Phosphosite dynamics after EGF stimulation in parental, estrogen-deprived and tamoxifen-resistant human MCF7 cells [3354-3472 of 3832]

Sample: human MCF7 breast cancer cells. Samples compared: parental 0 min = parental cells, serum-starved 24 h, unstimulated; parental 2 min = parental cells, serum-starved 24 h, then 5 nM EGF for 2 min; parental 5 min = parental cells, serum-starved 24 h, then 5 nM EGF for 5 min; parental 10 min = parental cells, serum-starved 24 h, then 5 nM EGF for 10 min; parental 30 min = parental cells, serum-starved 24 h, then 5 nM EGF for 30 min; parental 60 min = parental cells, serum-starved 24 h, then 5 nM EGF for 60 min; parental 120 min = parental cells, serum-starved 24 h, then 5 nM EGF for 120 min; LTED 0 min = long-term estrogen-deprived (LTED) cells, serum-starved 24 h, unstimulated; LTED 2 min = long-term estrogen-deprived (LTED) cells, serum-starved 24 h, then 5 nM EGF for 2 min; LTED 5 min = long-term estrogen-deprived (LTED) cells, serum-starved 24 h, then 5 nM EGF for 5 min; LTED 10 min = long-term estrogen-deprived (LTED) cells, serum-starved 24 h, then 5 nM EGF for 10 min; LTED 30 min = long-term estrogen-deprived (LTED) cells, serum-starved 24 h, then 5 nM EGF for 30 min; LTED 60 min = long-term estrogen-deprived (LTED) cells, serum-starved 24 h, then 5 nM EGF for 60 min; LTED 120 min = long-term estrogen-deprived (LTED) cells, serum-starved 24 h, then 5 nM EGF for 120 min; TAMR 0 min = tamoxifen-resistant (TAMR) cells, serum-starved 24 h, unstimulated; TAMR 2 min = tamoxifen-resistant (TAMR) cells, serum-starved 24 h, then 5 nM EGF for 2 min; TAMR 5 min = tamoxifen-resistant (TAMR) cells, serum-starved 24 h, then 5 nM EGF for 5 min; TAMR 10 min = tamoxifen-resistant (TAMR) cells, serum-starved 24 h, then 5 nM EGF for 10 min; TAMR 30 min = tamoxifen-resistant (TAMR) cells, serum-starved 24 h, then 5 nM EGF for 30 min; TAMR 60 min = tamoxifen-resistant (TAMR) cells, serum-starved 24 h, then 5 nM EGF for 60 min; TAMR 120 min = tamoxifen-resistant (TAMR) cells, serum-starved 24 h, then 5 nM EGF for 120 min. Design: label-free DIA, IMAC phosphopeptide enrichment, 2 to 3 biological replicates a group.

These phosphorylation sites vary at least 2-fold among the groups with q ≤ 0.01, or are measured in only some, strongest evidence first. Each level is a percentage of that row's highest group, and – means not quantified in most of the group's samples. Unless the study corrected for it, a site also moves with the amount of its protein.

Gene	Residue	Protein id	Description	parental 0 min	parental 2 min	parental 5 min	parental 10 min	parental 30 min	parental 60 min	parental 120 min	LTED 0 min	LTED 2 min	LTED 5 min	LTED 10 min	LTED 30 min	LTED 60 min	LTED 120 min	TAMR 0 min	TAMR 2 min	TAMR 5 min	TAMR 10 min	TAMR 30 min	TAMR 60 min	TAMR 120 min
VAMP4	S30	O75379	Vesicle-associated membrane protein 4	97	93	87	89	99	100	100	49	48	51	45	52	47	56	92	85	84	76	71	76	89
MKI67	S3042	P46013	Proliferation marker protein Ki-67	–	35	40	–	36	33	–	–	56	71	–	–	83	59	67	87	–	–	–	100	54
R3HDM1	S381	Q15032	R3H domain-containing protein 1	42	35	33	34	32	41	36	45	31	30	22	30	29	31	43	80	100	23	21	21	22
FAM161A	S650 and/or S655	Q3B820	Protein FAM161A	60	65	–	100	87	65	76	31	28	34	42	29	25	32	41	43	51	34	47	46	43
KIAA1671	S128	Q9BY89	Uncharacterized protein KIAA1671	82	88	86	–	97	100	99	69	56	87	83	82	77	73	–	–	–	–	27	26	–
EIF4G1	S1092	Q04637	Eukaryotic translation initiation factor 4 gamma 1	63	59	50	45	35	38	37	93	100	79	83	72	66	63	51	42	46	39	40	43	41
HDGFL2	S454	Q7Z4V5	Hepatoma-derived growth factor-related protein 2	25	47	59	79	69	53	48	43	38	50	86	86	82	62	31	64	81	88	100	79	50
CEP350	S1265	Q5VT06	Centrosome-associated protein 350	40	48	51	46	51	57	59	66	65	67	60	88	100	80	–	–	42	33	65	45	47
NASP	T700	P49321	Nuclear autoantigenic sperm protein	–	–	–	–	–	–	–	–	–	23	87	32	–	–	–	100	94	77	56	–	–
TMEM63B	S111	Q5T3F8	Mechanosensitive cation channel TMEM63B	–	–	50	–	–	–	–	–	–	–	–	–	–	–	27	89	100	82	43	26	–
SUPT16H	T903	Q9Y5B9	FACT complex subunit SPT16	74	83	60	69	69	74	77	96	94	85	89	87	82	100	59	66	45	26	62	48	35
ATG9A	S761	Q7Z3C6	Autophagy-related protein 9A	–	–	–	–	–	–	–	–	–	–	–	–	–	–	55	100	80	83	86	57	48
CASKIN1	S1257	Q8WXD9	Caskin-1	40	34	26	38	36	38	35	90	72	90	90	85	88	100	62	32	42	46	49	70	57
RBM6	S362	P78332	RNA-binding protein 6	90	81	72	91	77	79	73	65	64	55	35	47	43	43	82	85	78	84	85	79	100
RGS3	S917	P49796	Regulator of G-protein signaling 3	–	–	29	–	–	–	–	66	71	73	81	79	94	69	65	47	79	75	85	83	100
CMTR1	S31	Q8N1G2	Cap-specific mRNA (nucleoside-2'-O-)-methyltransferase 1	44	48	42	41	61	61	55	59	68	56	58	50	60	67	86	71	60	71	70	100	86
IKBKB	S672	O14920	Inhibitor of nuclear factor kappa-B kinase subunit beta	100	33	99	94	23	92	82	69	37	70	73	79	23	23	29	26	53	22	55	45	63
MAST3	S747	O60307	Microtubule-associated serine/threonine-protein kinase 3	100	100	74	85	93	93	83	32	–	–	50	–	–	50	92	86	62	90	71	83	86
PLEKHG2	S482	Q9H7P9	Pleckstrin homology domain-containing family G member 2	46	47	60	55	44	44	44	70	67	85	100	61	66	69	23	44	67	34	–	–	–
AHNAK	S4953	Q09666	Neuroblast differentiation-associated protein AHNAK	38	–	–	–	–	56	36	96	92	52	78	82	92	100	–	24	–	–	–	–	–
ACOX1	S365 and/or T374	Q15067	Peroxisomal acyl-coenzyme A oxidase 1	50	56	49	49	53	49	46	74	100	86	91	70	84	85	49	39	45	37	43	42	44
MTUS1	S1255	Q9ULD2	Microtubule-associated tumor suppressor 1	–	41	56	76	39	40	–	82	82	100	96	92	73	75	–	56	64	–	–	–	–
FLNA	S2615	P21333	Filamin-A	–	–	–	–	–	–	–	93	80	100	74	93	87	94	50	43	38	49	50	57	55
CHLSN	S97	Q9BRJ6	Protein cholesin	48	37	40	26	32	34	43	100	85	89	86	86	75	86	45	69	66	50	47	35	39
FAM171B	S779	Q6P995	Protein FAM171B	75	100	87	75	89	77	87	–	27	–	–	–	–	47	38	–	37	–	–	–	26
NPM1	S70	P06748	Nucleophosmin	74	56	73	68	72	74	62	59	52	52	47	46	53	55	96	100	91	82	84	96	94
NAA15	S588	Q9BXJ9	N-alpha-acetyltransferase 15, NatA auxiliary subunit	59	36	45	49	49	49	55	37	32	39	21	29	38	25	56	100	74	90	66	73	84
TLN2	T1843	Q9Y4G6	Talin-2	62	61	64	60	56	60	55	96	67	100	80	85	77	79	33	33	34	34	35	37	36
LAD1	S394	O00515	Ladinin-1	36	38	37	30	27	45	34	34	45	27	31	36	41	34	70	100	98	65	72	74	74
MRM3	S105	Q9HC36	rRNA methyltransferase 3, mitochondrial	100	65	69	79	89	70	85	21	–	–	–	–	–	–	–	–	–	25	–	–	21
NUMA1	T1811	Q14980	Nuclear mitotic apparatus protein 1	–	–	–	–	–	21	–	–	82	–	–	70	–	100	40	63	–	–	51	49	43
ACIN1	S295	Q9UKV3	Apoptotic chromatin condensation inducer in the nucleus	44	46	47	53	41	54	61	80	93	100	76	83	89	96	89	82	93	93	94	97	87
CHMP2B	S187	Q9UQN3	Charged multivesicular body protein 2b	–	46	72	96	39	–	23	–	–	41	69	35	–	–	43	95	77	100	75	–	39
SMPD4	S792	Q9NXE4	Sphingomyelin phosphodiesterase 4	39	34	35	47	45	48	46	86	90	99	99	92	73	100	61	62	76	51	91	81	62
SCRIB	S372	Q14160	Protein scribble homolog	–	–	–	–	–	–	–	50	35	41	–	46	53	30	71	77	100	80	68	63	77
TUBB4B	S95	P68371	Tubulin beta-4B chain	36	22	42	38	44	33	48	32	30	–	28	32	–	–	98	97	79	98	83	100	97
PABPC1	S96	P11940	Polyadenylate-binding protein 1	27	30	33	24	37	35	39	86	71	94	76	99	77	100	75	76	70	63	64	81	72
ETV6	S213	P41212	Transcription factor ETV6	–	61	93	70	–	100	73	79	82	89	62	78	87	91	27	–	–	–	–	30	–
TCOF1	S1378	Q13428	Treacle protein	59	48	54	55	56	59	55	39	41	34	34	34	38	40	100	73	76	80	74	87	75
GAB1	S419	Q13480	GRB2-associated-binding protein 1	27	28	58	82	42	37	29	69	92	90	100	92	91	67	–	58	44	50	51	36	–
NECTIN2	S107	Q92692	Nectin-2	59	35	30	49	41	49	57	100	67	67	49	60	71	60	55	55	40	29	32	32	27
SIPA1L1	S1127	O43166	Signal-induced proliferation-associated 1-like protein 1	100	80	73	92	67	97	77	92	89	87	67	97	93	88	–	65	44	–	–	–	21
RAI1	S1616	Q7Z5J4	Retinoic acid-induced protein 1	45	57	50	45	58	47	50	43	42	41	39	37	44	38	66	100	88	86	82	89	84
KIF18A	S674	Q8NI77	Kinesin-like protein KIF18A	65	57	45	49	49	62	62	88	88	80	59	70	100	73	39	29	28	33	31	35	40
ALYREF	S8	Q86V81	THO complex subunit 4	50	52	55	46	48	49	50	100	89	85	83	90	87	91	49	51	45	49	42	47	41
SPAG9	S815	O60271	C-Jun-amino-terminal kinase-interacting protein 4	80	93	100	73	68	72	76	33	37	36	39	35	33	28	68	65	82	89	74	73	70
FXYD3	S84	Q14802	FXYD domain-containing ion transport regulator 3	–	–	31	–	–	–	26	–	–	21	–	37	26	–	70	53	100	54	58	–	49
LUZP1	S905	Q86V48	Leucine zipper protein 1	–	41	31	–	37	44	40	57	65	59	68	64	63	86	–	67	77	73	80	100	88
TRIM3	S454	O75382	Tripartite motif-containing protein 3	–	53	41	57	58	47	52	–	–	24	–	24	–	–	–	100	–	–	–	–	–
TTN	S30559	Q8WZ42	Titin	–	–	–	–	–	–	37	27	–	–	–	85	–	–	100	95	–	–	–	–	–
SH3KBP1	S108	Q96B97	SH3 domain-containing kinase-binding protein 1	–	–	–	–	–	–	–	35	47	80	100	93	48	43	30	42	59	40	–	–	–
ZBTB46	S168	Q86UZ6	Zinc finger and BTB domain-containing protein 46	100	92	92	92	95	84	84	54	–	–	51	–	40	51	52	48	43	56	57	43	52
EIF4A3	T163	P38919	Eukaryotic initiation factor 4A-III	86	97	87	83	95	89	81	62	46	51	51	44	52	55	78	94	89	91	100	91	86
ADAM9	S758	Q13443	Disintegrin and metalloproteinase domain-containing protein 9	62	100	92	67	89	61	65	24	35	34	24	27	28	30	46	60	47	42	42	40	40
MAST2	S900	Q6P0Q8	Microtubule-associated serine/threonine-protein kinase 2	80	79	71	69	81	77	76	95	100	80	80	84	89	82	77	37	32	47	58	70	85
TSC2	S939	P49815	Tuberin	47	92	100	57	67	60	60	53	97	98	86	83	78	62	56	71	93	82	79	74	70
DAP	S51	P51397	Death-associated protein 1	44	46	47	40	52	53	48	86	85	81	87	91	99	100	56	45	43	54	54	64	65
PPP1R3D	S78	O95685	Protein phosphatase 1 regulatory subunit 3D	33	39	34	32	34	41	33	100	95	74	72	94	67	81	39	42	32	33	31	33	36
MED12	S1258	Q93074	Mediator of RNA polymerase II transcription subunit 12	50	47	46	51	53	55	53	58	56	57	59	72	81	81	–	59	68	71	82	100	99
NUP98	S839	P52948	Nuclear pore complex protein Nup98-Nup96	93	100	84	83	96	75	75	82	82	74	72	82	93	81	48	50	56	36	44	43	36
ATF7IP	S496	Q6VMQ6	Activating transcription factor 7-interacting protein 1	89	84	91	96	91	90	97	46	43	50	35	43	47	45	95	90	85	88	85	86	100
RBM14	S618	Q96PK6	RNA-binding protein 14	22	24	25	33	36	35	32	26	24	35	44	86	74	44	36	54	52	62	100	88	53
DBN1	S142	Q16643	Drebrin	53	52	47	49	50	51	43	61	56	55	55	58	54	56	100	84	71	79	84	93	82
SETMAR	S508	Q53H47	Histone-lysine N-methyltransferase SETMAR	–	26	42	–	–	–	42	61	61	37	63	57	61	62	80	91	89	95	98	100	85
NCL	S619	P19338	Nucleolin	63	54	51	51	52	49	59	100	88	86	86	94	85	95	97	79	72	86	79	84	76
MICAL3	S1310	Q7RTP6	[F-actin]-monooxygenase MICAL3	34	40	56	67	56	35	36	54	46	72	83	86	74	63	54	85	100	83	81	52	42
LZTS2	S570	Q9BRK4	Leucine zipper putative tumor suppressor 2	100	91	89	64	92	80	100	70	47	61	46	70	66	62	25	26	45	–	26	22	37
MINK1	S601	Q8N4C8	Misshapen-like kinase 1	49	36	44	34	–	63	–	27	–	24	–	–	–	29	93	78	88	88	100	85	88
MCM7	S121	P33993	DNA replication licensing factor MCM7	44	45	45	46	52	49	36	42	40	37	41	37	41	49	93	76	65	74	76	73	100
RALGAPA2	S373	Q2PPJ7	Ral GTPase-activating protein subunit alpha-2	66	75	95	61	79	68	88	89	87	98	99	94	87	100	–	29	34	35	–	30	46
TJP2	S192	Q9UDY2	Tight junction protein 2	51	39	32	30	31	38	46	46	72	70	32	57	45	47	90	88	100	73	75	55	79
SSH2	S784	Q76I76	Protein phosphatase Slingshot homolog 2	88	81	77	82	60	70	88	100	62	74	64	72	50	64	81	52	24	58	51	47	71
USP6NL	S680	Q92738	USP6 N-terminal-like protein	61	95	84	51	72	89	100	83	87	86	73	75	82	95	69	47	24	29	47	34	43
HSPA9	S148	P38646	Stress-70 protein, mitochondrial	42	37	45	47	43	39	50	70	62	59	75	63	63	72	100	83	91	94	88	100	84
FAM83B	S543	Q5T0W9	Protein FAM83B	43	50	44	49	51	53	45	64	68	61	71	58	67	55	86	99	100	71	82	78	77
ESF1	S153	Q9H501	ESF1 homolog	99	100	80	78	71	77	69	56	56	46	46	50	47	46	68	54	47	56	50	58	52
GFPT1	S205	Q06210	Glutamine--fructose-6-phosphate aminotransferase [isomerizing] 1	80	79	72	73	84	87	87	82	98	–	88	81	81	100	56	39	47	43	38	46	49
KRT18	S312	P05783	Keratin, type I cytoskeletal 18	88	95	75	82	92	95	100	–	28	53	–	55	–	–	23	46	26	–	33	34	44
CHAMP1	S376	Q96JM3	Chromosome alignment-maintaining phosphoprotein 1	36	34	37	65	30	43	–	34	39	60	62	79	46	33	68	73	81	85	100	93	69
UHRF1	S165	Q96T88	E3 ubiquitin-protein ligase UHRF1	62	53	68	54	59	59	66	93	100	91	100	87	91	83	50	44	44	46	45	48	41
EEF1G	T46	P26641	Elongation factor 1-gamma	93	89	81	84	100	97	91	44	51	42	47	49	47	48	64	57	58	58	55	54	61
MAT2B	S282	Q9NZL9	Methionine adenosyltransferase 2 subunit beta	62	47	64	55	63	61	66	36	34	38	40	42	42	41	99	71	75	99	85	100	100
NF2	S518	P35240	Merlin	49	62	58	54	54	52	47	88	89	98	100	90	93	93	57	46	60	54	55	59	53
EIF4G1	S1209	Q04637	Eukaryotic translation initiation factor 4 gamma 1	69	70	65	51	38	39	49	68	81	74	88	54	50	55	46	100	100	51	41	39	25
NET1	S21	Q7Z628	Neuroepithelial cell-transforming gene 1 protein	–	28	–	–	–	34	–	46	37	77	74	–	–	–	64	64	69	100	75	74	66
WDR6	S514	Q9NNW5	tRNA (34-2'-O)-methyltransferase regulator WDR6	94	86	91	67	85	99	100	85	92	74	82	83	86	96	43	51	50	44	42	45	51
ERCC5	S563	P28715	DNA excision repair protein ERCC-5	100	81	72	89	89	92	100	74	63	64	60	65	65	78	60	41	53	45	–	53	65
SAMD4B	S607	Q5PRF9	Protein Smaug homolog 2	37	–	98	85	51	51	48	–	42	–	98	–	31	25	–	–	100	–	33	–	–
CRYBG1	S818	Q9Y4K1	Beta/gamma crystallin domain-containing protein 1	–	–	–	–	–	–	–	34	–	–	–	–	–	–	–	66	100	–	–	–	–
KRT19	S395	P08727	Keratin, type I cytoskeletal 19	40	42	63	73	54	46	43	27	43	64	96	100	69	45	32	36	70	66	68	70	45
CCDC167	S42	Q9P0B6	Coiled-coil domain-containing protein 167	47	37	39	47	37	43	43	80	80	68	86	85	73	100	96	92	94	81	76	67	71
PRPF40A	S151	O75400	Pre-mRNA-processing factor 40 homolog A	44	50	45	44	48	44	37	35	36	32	34	31	32	36	84	95	80	71	68	100	56
CRKL	Y251	P46109	Crk-like protein	35	95	82	31	37	42	54	–	43	39	24	–	–	–	–	100	83	–	–	–	–
TICRR	S599	Q7Z2Z1	Treslin	96	93	82	80	86	85	79	100	100	86	87	95	88	98	65	61	62	44	52	51	58
FLYWCH1	S696	Q4VC44	FLYWCH-type zinc finger-containing protein 1	84	100	90	69	70	80	80	90	95	89	91	91	94	87	–	47	55	34	36	34	38
CDK17	S165	Q00537	Cyclin-dependent kinase 17	27	50	70	36	–	43	24	37	34	82	74	73	74	51	83	71	98	100	84	86	79
SLC4A7	S556	Q9Y6M7	Sodium bicarbonate cotransporter 3	–	30	35	–	37	–	37	55	66	–	–	63	73	–	93	81	72	–	81	100	91
SCYL3	S707	Q8IZE3	Protein-associating with the carboxyl-terminal domain of ezrin	60	57	51	58	62	58	62	69	60	68	63	80	79	76	88	40	28	79	85	93	100
NFATC2IP	S173	Q8NCF5	NFATC2-interacting protein	74	–	48	–	72	100	82	–	78	–	78	–	80	93	–	–	–	51	–	–	–
ATAD2B	S1347	Q9ULI0	ATPase family AAA domain-containing protein 2B	43	45	48	56	61	75	81	26	25	26	30	49	40	59	57	68	79	60	79	91	100
CBX4	S182	O00257	E3 SUMO-protein ligase CBX4	–	35	–	79	36	32	23	43	–	69	100	57	–	37	–	–	99	–	–	29	–
ATRX	S677	P46100	Transcriptional regulator ATRX	94	99	96	77	100	83	98	75	70	66	59	65	60	58	44	49	55	49	51	54	59
MED26	S447	O95402	Mediator of RNA polymerase II transcription subunit 26	85	85	79	81	91	91	87	63	63	56	52	48	56	55	100	97	94	84	88	91	96
ARHGAP27	S182	Q6ZUM4	Rho GTPase-activating protein 27	48	31	34	29	64	60	71	87	82	84	94	100	88	96	66	71	97	54	76	79	100
RTEL1	S847	Q9NZ71	Regulator of telomere elongation helicase 1	95	100	86	73	82	88	82	–	–	–	–	–	–	–	–	35	–	–	–	–	–
EPHB4	S769	P54760	Ephrin type-B receptor 4	60	49	47	53	61	47	53	78	100	70	95	86	95	95	–	–	–	–	–	–	–
COG7	S506	P83436	Conserved oligomeric Golgi complex subunit 7	37	34	38	41	46	–	–	–	59	66	68	82	100	89	–	79	54	69	–	93	98
TMF1	S112	P82094	TATA element modulatory factor	73	64	78	87	100	88	93	25	32	38	73	50	31	41	61	29	36	78	53	73	49
GIGYF1	S157	O75420	GRB10-interacting GYF protein 1	35	28	67	47	27	31	–	–	46	66	59	49	45	37	61	77	100	98	70	62	38
ADRM1	S405	Q16186	Proteasomal ubiquitin receptor ADRM1	57	68	70	57	67	64	61	93	88	82	86	79	81	100	52	48	43	41	38	34	37
MKI67	S3128	P46013	Proliferation marker protein Ki-67	43	44	52	40	47	38	35	48	38	35	–	–	37	47	97	81	73	97	100	–	85
DHX37	S242	Q8IY37	Probable ATP-dependent RNA helicase DHX37	100	74	68	80	85	93	81	53	46	38	37	40	49	38	73	79	63	57	59	62	76
MAP3K20	S593	Q9NYL2	Mitogen-activated protein kinase kinase kinase 20	39	41	41	36	42	41	38	74	96	75	–	66	81	100	86	100	60	69	63	58	66
SLC38A1	S52	Q9H2H9	Sodium-coupled neutral amino acid symporter 1	37	37	37	34	31	33	31	100	89	94	68	92	68	55	63	73	57	55	51	44	55
SNX1	S188	Q13596	Sorting nexin-1	32	33	37	31	32	33	40	72	72	69	65	71	65	80	65	100	79	84	85	53	67
FNBP1L	S295	Q5T0N5	Formin-binding protein 1-like	75	48	47	69	71	73	68	74	62	81	88	89	100	89	58	25	30	41	50	53	50
SHPRH	S266	Q149N8	E3 ubiquitin-protein ligase SHPRH	85	82	73	70	68	74	76	94	89	83	83	81	88	100	51	33	65	38	45	47	42
POLDIP3	S5	Q9BY77	Polymerase delta-interacting protein 3	38	25	32	30	28	44	40	94	83	76	100	87	69	92	47	33	31	37	37	29	24
CALCOCO2	S315	Q13137	Calcium-binding and coiled-coil domain-containing protein 2	50	46	43	44	49	49	54	84	85	74	72	92	86	100	45	53	63	46	54	56	61